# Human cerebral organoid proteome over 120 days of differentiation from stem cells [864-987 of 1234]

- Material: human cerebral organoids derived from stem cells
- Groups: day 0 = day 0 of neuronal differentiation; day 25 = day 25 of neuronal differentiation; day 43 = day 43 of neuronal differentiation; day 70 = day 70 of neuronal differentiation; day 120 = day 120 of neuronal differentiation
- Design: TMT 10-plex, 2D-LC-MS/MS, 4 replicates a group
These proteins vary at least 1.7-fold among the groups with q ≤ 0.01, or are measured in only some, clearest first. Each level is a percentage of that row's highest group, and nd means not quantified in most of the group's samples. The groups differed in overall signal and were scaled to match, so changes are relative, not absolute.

| gene | accession | name | day 0 | day 25 | day 43 | day 70 | day 120 |
| --- | --- | --- | --- | --- | --- | --- | --- |
| ZNF462 | Q96JM2 | Zinc finger protein 462 | 94 | 100 | 67 | 51 | 44 |
| RPS12 | P25398 | Small ribosomal subunit protein eS12 | 100 | 62 | 68 | 54 | 54 |
| DHX9 | Q08211 | ATP-dependent RNA helicase A | 82 | 100 | 77 | 63 | 57 |
| MYH14 | Q7Z406 | Myosin-14 | 100 | 71 | 57 | 52 | 45 |
| HDGF | P51858 | Hepatoma-derived growth factor | 51 | 69 | 98 | 100 | 89 |
| MRPL37 | Q9BZE1 | Large ribosomal subunit protein mL37 | 100 | 90 | 72 | 60 | 54 |
| SF3B2 | Q13435 | Splicing factor 3B subunit 2 | 76 | 100 | 82 | 65 | 56 |
| SF3A1 | Q15459 | Splicing factor 3A subunit 1 | 80 | 100 | 87 | 66 | 57 |
| CRYL1 | Q9Y2S2 | Lambda-crystallin homolog | 42 | 44 | 51 | 73 | 100 |
| RPL7 | P18124 | Large ribosomal subunit protein uL30 | 100 | 77 | 60 | 55 | 56 |
| LMNB2 | Q03252 | Lamin-B2 | 52 | 100 | 77 | 60 | 53 |
| TCOF1 | Q13428 | Treacle protein | 100 | 76 | 69 | 60 | 57 |
| NDUFAF7 | Q7L592 | Protein arginine methyltransferase NDUFAF7, mitochondrial | 100 | 71 | 62 | 56 | 57 |
| PLCD1 | P51178 | 1-phosphatidylinositol 4,5-bisphosphate phosphodiesterase delta-1 | 52 | 70 | 80 | 91 | 100 |
| PALS2 | Q9NZW5 | Protein PALS2 | 100 | 62 | 58 | 57 | 60 |
| RPS27 | P42677 | Small ribosomal subunit protein eS27 | 100 | 66 | 68 | 60 | 57 |
| DDX54 | Q8TDD1 | ATP-dependent RNA helicase DDX54 | 100 | 86 | 60 | 46 | 46 |
| CAPZB | B1AK88 | F-actin-capping protein subunit beta | 57 | 65 | 89 | 100 | 91 |
| RPS19 | P39019 | Small ribosomal subunit protein eS19 | 100 | 79 | 82 | 63 | 57 |
| EDIL3 | O43854 | EGF-like repeat and discoidin I-like domain-containing protein 3 | 100 | 54 | 71 | 83 | 89 |
| CACNA2D2 | Q9NY47 | Voltage-dependent calcium channel subunit alpha-2/delta-2 | 52 | 69 | 67 | 94 | 100 |
| MDK | P21741 | Midkine | 29 | 100 | 57 | 35 | 30 |
| MAOA | P21397 | Amine oxidase [flavin-containing] A | 48 | 51 | 51 | 81 | 100 |
| SMPD4 | Q9NXE4 | Sphingomyelin phosphodiesterase 4 | 99 | 100 | 69 | 59 | 55 |
| ORC3 | Q9UBD5 | Origin recognition complex subunit 3 | 100 | 70 | 59 | 50 | 52 |
| CTBP2 | P56545 | C-terminal-binding protein 2 | 100 | 64 | 66 | 62 | 57 |
| SDF4 | Q9BRK5 | 45 kDa calcium-binding protein | 100 | 63 | 64 | 54 | 49 |
| CAPN2 | P17655 | Calpain-2 catalytic subunit | 54 | 80 | 90 | 95 | 100 |
| SRC | P12931 | Proto-oncogene tyrosine-protein kinase Src | 51 | 63 | 78 | 100 | 93 |
| RBM3 | P98179 | RNA-binding protein 3 | 100 | 95 | 97 | 70 | 49 |
| GFOD2 | Q3B7J2 | Glucose-fructose oxidoreductase domain-containing protein 2 | 48 | 64 | 76 | 100 | 96 |
| CKAP4 | Q07065 | Cytoskeleton-associated protein 4 | 54 | 100 | 73 | 62 | 57 |
| CLCN6 | P51797 | H(+)/Cl(-) exchange transporter 6 | 51 | 56 | 68 | 85 | 100 |
| CLUH | O75153 | Clustered mitochondria protein homolog | 100 | 56 | 48 | 58 | 62 |
| DIPK2A | Q8NDZ4 | Divergent protein kinase domain 2A | 63 | 50 | 57 | 68 | 100 |
| DCTN5 | Q9BTE1 | Dynactin subunit 5 | 47 | 73 | 92 | 100 | 98 |
| SYNJ1 | O43426 | Synaptojanin-1 | 43 | 43 | 60 | 90 | 100 |
| EHMT1 | Q9H9B1 | Histone-lysine N-methyltransferase EHMT1 | 83 | 100 | 77 | 56 | 46 |
| CLN5 | O75503 | Bis(monoacylglycero)phosphate synthase CLN5 | 46 | 65 | 64 | 83 | 100 |
| LPP | Q93052 | Lipoma-preferred partner | 100 | 62 | 48 | 46 | 49 |
| CDC23 | Q9UJX2 | Cell division cycle protein 23 homolog | 100 | 66 | 64 | 54 | 53 |
| RPL13 | P26373 | Large ribosomal subunit protein eL13 | 100 | 85 | 58 | 49 | 50 |
| RAB6B | Q9NRW1 | Ras-related protein Rab-6B | 57 | 63 | 71 | 92 | 100 |
| CA2 | P00918 | Carbonic anhydrase 2 | 41 | 47 | 76 | 100 | 78 |
| TRA2B | P62995 | Transformer-2 protein homolog beta | 67 | 100 | 72 | 55 | 51 |
| PIGM | Q9H3S5 | GPI alpha-1,4-mannosyltransferase I, catalytic subunit | 45 | 100 | 75 | 70 | 68 |
| MRPL58 | Q14197 | Large ribosomal subunit protein mL62 | 100 | 80 | 64 | 56 | 53 |
| ACOX1 | Q15067 | Peroxisomal acyl-coenzyme A oxidase 1 | 50 | 56 | 61 | 75 | 100 |
| RPL17 | P18621 | Large ribosomal subunit protein uL22 | 100 | 83 | 61 | 55 | 58 |
| ELAVL4 | P26378 | ELAV-like protein 4 | 38 | 100 | 85 | 61 | 55 |
| TUBA1C | Q9BQE3 | Tubulin alpha-1C chain | 100 | 70 | 64 | 52 | 59 |
| HMGB1/HMGB1P1 | P09429 | High mobility group protein B1 | 52 | 67 | 100 | 82 | 67 |
| NAE1 | Q13564 | NEDD8-activating enzyme E1 regulatory subunit | 57 | 70 | 73 | 92 | 100 |
| ITPK1 | Q13572 | Inositol-tetrakisphosphate 1-kinase | 100 | 54 | 56 | 66 | 66 |
| GDAP1L1 | Q96MZ0 | Ganglioside-induced differentiation-associated protein 1-like 1 | 48 | 57 | 66 | 100 | 89 |
| MRPS35 | P82673 | Small ribosomal subunit protein mS35 | 100 | 50 | 57 | 48 | 38 |
| MRPL48 | Q96GC5 | Large ribosomal subunit protein mL48 | 100 | 83 | 75 | 61 | 57 |
| RAP1A | P62834 | Ras-related protein Rap-1A | 54 | 61 | 73 | 99 | 100 |
| ERH | P84090 | Enhancer of rudimentary homolog | 83 | 100 | 85 | 50 | 44 |
| RPL26/RPL26L1 | P61254 | Large ribosomal subunit protein uL24 | 94 | 100 | 56 | 53 | 56 |
| WLS | Q5T9L3 | Protein wntless homolog | 37 | 100 | 61 | 52 | 42 |
| TMA16 | Q96EY4 | Translation machinery-associated protein 16 | 81 | 100 | 75 | 56 | 58 |
| NCAPD2 | Q15021 | Condensin complex subunit 1 | 100 | 69 | 70 | 55 | 50 |
| SUPT16H | Q9Y5B9 | FACT complex subunit SPT16 | 74 | 100 | 78 | 59 | 55 |
| PURA | Q00577 | Transcriptional activator protein Pur-alpha | 50 | 62 | 68 | 78 | 100 |
| FIBP | O43427 | Acidic fibroblast growth factor intracellular-binding protein | 56 | 74 | 86 | 100 | 92 |
| THY1 | P04216 | Thy-1 membrane glycoprotein | 100 | 53 | 47 | 53 | 60 |
| TFB1M | Q8WVM0 | Dimethyladenosine transferase 1, mitochondrial | 100 | 65 | 56 | 51 | 51 |
| DPF2 | Q92785 | Zinc finger protein ubi-d4 | 70 | 100 | 76 | 58 | 48 |
| RPL35A | P18077 | Large ribosomal subunit protein eL33 | 100 | 85 | 58 | 54 | 57 |
| LSG1 | Q9H089 | Large subunit GTPase 1 homolog | 100 | 63 | 54 | 52 | 54 |
| H2AZ2/H2AZ1 | Q71UI9 | Histone H2A.V | 42 | 100 | 43 | 32 | 36 |
| FLNA | P21333 | Filamin-A | 100 | 67 | 66 | 58 | 57 |
| RCN1 | Q15293 | Reticulocalbin-1 | 56 | 100 | 91 | 83 | 68 |
| NDNF | Q8TB73 | Protein NDNF | 29 | 34 | 56 | 62 | 100 |
| ARHGAP21 | Q5T5U3 | Rho GTPase-activating protein 21 | 52 | 57 | 82 | 100 | 95 |
| TOMM34 | Q15785 | Mitochondrial import receptor subunit TOM34 | 100 | 75 | 63 | 55 | 56 |
| DCTN3 | O75935 | Dynactin subunit 3 | 53 | 66 | 82 | 100 | 97 |
| TERF2IP | Q9NYB0 | Telomeric repeat-binding factor 2-interacting protein 1 | 45 | 76 | 99 | 100 | 99 |
| GPT2 | Q8TD30 | Alanine aminotransferase 2 | 100 | 53 | 59 | 52 | 52 |
| DNAJC7 | Q99615 | DnaJ homolog subfamily C member 7 | 100 | 44 | 66 | 45 | 41 |
| RAP1GDS1 | P52306 | Rap1 GTPase-GDP dissociation stimulator 1 | 54 | 62 | 73 | 94 | 100 |
| TMTC3 | Q6ZXV5 | Protein O-mannosyl-transferase TMTC3 | 100 | 70 | 51 | 47 | 45 |
| HAGH | Q16775 | Hydroxyacylglutathione hydrolase, mitochondrial | 54 | 63 | 71 | 89 | 100 |
| RPL22 | P35268 | Large ribosomal subunit protein eL22 | 100 | 72 | 64 | 56 | 61 |
| PLXNB2 | O15031 | Plexin-B2 | 57 | 100 | 100 | 90 | 83 |
| KLHL22 | Q53GT1 | Kelch-like protein 22 | 46 | 59 | 72 | 100 | 96 |
| UBTF | P17480 | Nucleolar transcription factor 1 | 82 | 100 | 79 | 61 | 55 |
| BMP1 | P13497 | Bone morphogenetic protein 1 | 48 | 70 | 67 | 78 | 100 |
| IK | Q13123 | Protein Red | 83 | 100 | 79 | 56 | 52 |
| NOL7 | Q9UMY1 | U3 small nucleolar RNA-associated protein NOL7 | 100 | 73 | 55 | 47 | 52 |
| VRK1 | Q99986 | Serine/threonine-protein kinase VRK1 | 92 | 100 | 72 | 57 | 50 |
| RPL13A | P40429 | Large ribosomal subunit protein uL13 | 100 | 71 | 68 | 58 | 54 |
| GAR1 | Q9NY12 | H/ACA ribonucleoprotein complex subunit 1 | 85 | 100 | 70 | 57 | 55 |
| PGAM5 | Q96HS1 | Serine/threonine-protein phosphatase PGAM5, mitochondrial | 100 | 77 | 70 | 58 | 55 |
| NAP1L1 | P55209 | Nucleosome assembly protein 1-like 1 | 85 | 88 | 100 | 63 | 54 |
| SLC5A6 | Q9Y289 | Sodium-dependent multivitamin transporter | 100 | 55 | 50 | 49 | 47 |
| CYRIA | Q9H0Q0 | CYFIP-related Rac1 interactor A | 50 | 77 | 73 | 99 | 100 |
| PFDN1 | O60925 | Prefoldin subunit 1 | 50 | 63 | 91 | 100 | 95 |
| PLS3 | P13797 | Plastin-3 | 100 | 56 | 51 | 49 | 50 |
| REXO4 | Q9GZR2 | RNA exonuclease 4 | 100 | 66 | 57 | 53 | 53 |
| RPL6 | Q02878 | Large ribosomal subunit protein eL6 | 100 | 71 | 68 | 56 | 51 |
| BRD3 | Q15059 | Bromodomain-containing protein 3 | 85 | 100 | 71 | 55 | 44 |
| SON | P18583 | Protein SON | 74 | 100 | 72 | 58 | 54 |
| NMNAT1 | Q9HAN9 | Nicotinamide/nicotinic acid mononucleotide adenylyltransferase 1 | 52 | 100 | 64 | 55 | 52 |
| RPL7L1 | Q6DKI1 | Ribosomal protein uL30-like | 100 | 81 | 49 | 43 | 49 |
| HNRNPR | O43390 | Heterogeneous nuclear ribonucleoprotein R | 55 | 100 | 80 | 66 | 63 |
| RANBP6 | O60518 | Ran-binding protein 6 | 48 | 74 | 82 | 100 | 91 |
| FDPS | P14324 | Farnesyl pyrophosphate synthase | 57 | 66 | 100 | 93 | 75 |
| PGM1 | P36871 | Phosphoglucomutase-1 | 58 | 50 | 55 | 74 | 100 |
| MFAP2 | P55001 | Microfibrillar-associated protein 2 | 46 | 100 | 75 | 54 | 48 |
| EEA1 | Q15075 | Early endosome antigen 1 | 63 | 58 | 76 | 85 | 100 |
| DNAJC5 | Q9H3Z4 | DnaJ homolog subfamily C member 5 | 39 | 53 | 65 | 93 | 100 |
| FBL | P22087 | rRNA 2'-O-methyltransferase fibrillarin | 100 | 90 | 66 | 57 | 55 |
| RPL19 | P84098 | Large ribosomal subunit protein eL19 | 100 | 82 | 74 | 58 | 52 |
| CUL5 | Q93034 | Cullin-5 | 55 | 72 | 84 | 96 | 100 |
| RHOB | P62745 | Rho-related GTP-binding protein RhoB | 45 | 52 | 65 | 92 | 100 |
| SFPQ | P23246 | Splicing factor, proline- and glutamine-rich | 80 | 100 | 85 | 68 | 57 |
| HNRNPH3 | P31942 | Heterogeneous nuclear ribonucleoprotein H3 | 56 | 100 | 78 | 62 | 60 |
| CD200 | P41217 | OX-2 membrane glycoprotein | 54 | 63 | 81 | 100 | 94 |
| IP6K1 | Q92551 | Inositol hexakisphosphate kinase 1 | 52 | 53 | 58 | 89 | 100 |
| GDPD1 | Q8N9F7 | Lysophospholipase D GDPD1 | 53 | 93 | 80 | 96 | 100 |
| PSME4 | Q14997 | Proteasome activator complex subunit 4 | 22 | 100 | 35 | 27 | 29 |
| PLXNC1 | O60486 | Plexin-C1 | 46 | 58 | 62 | 87 | 100 |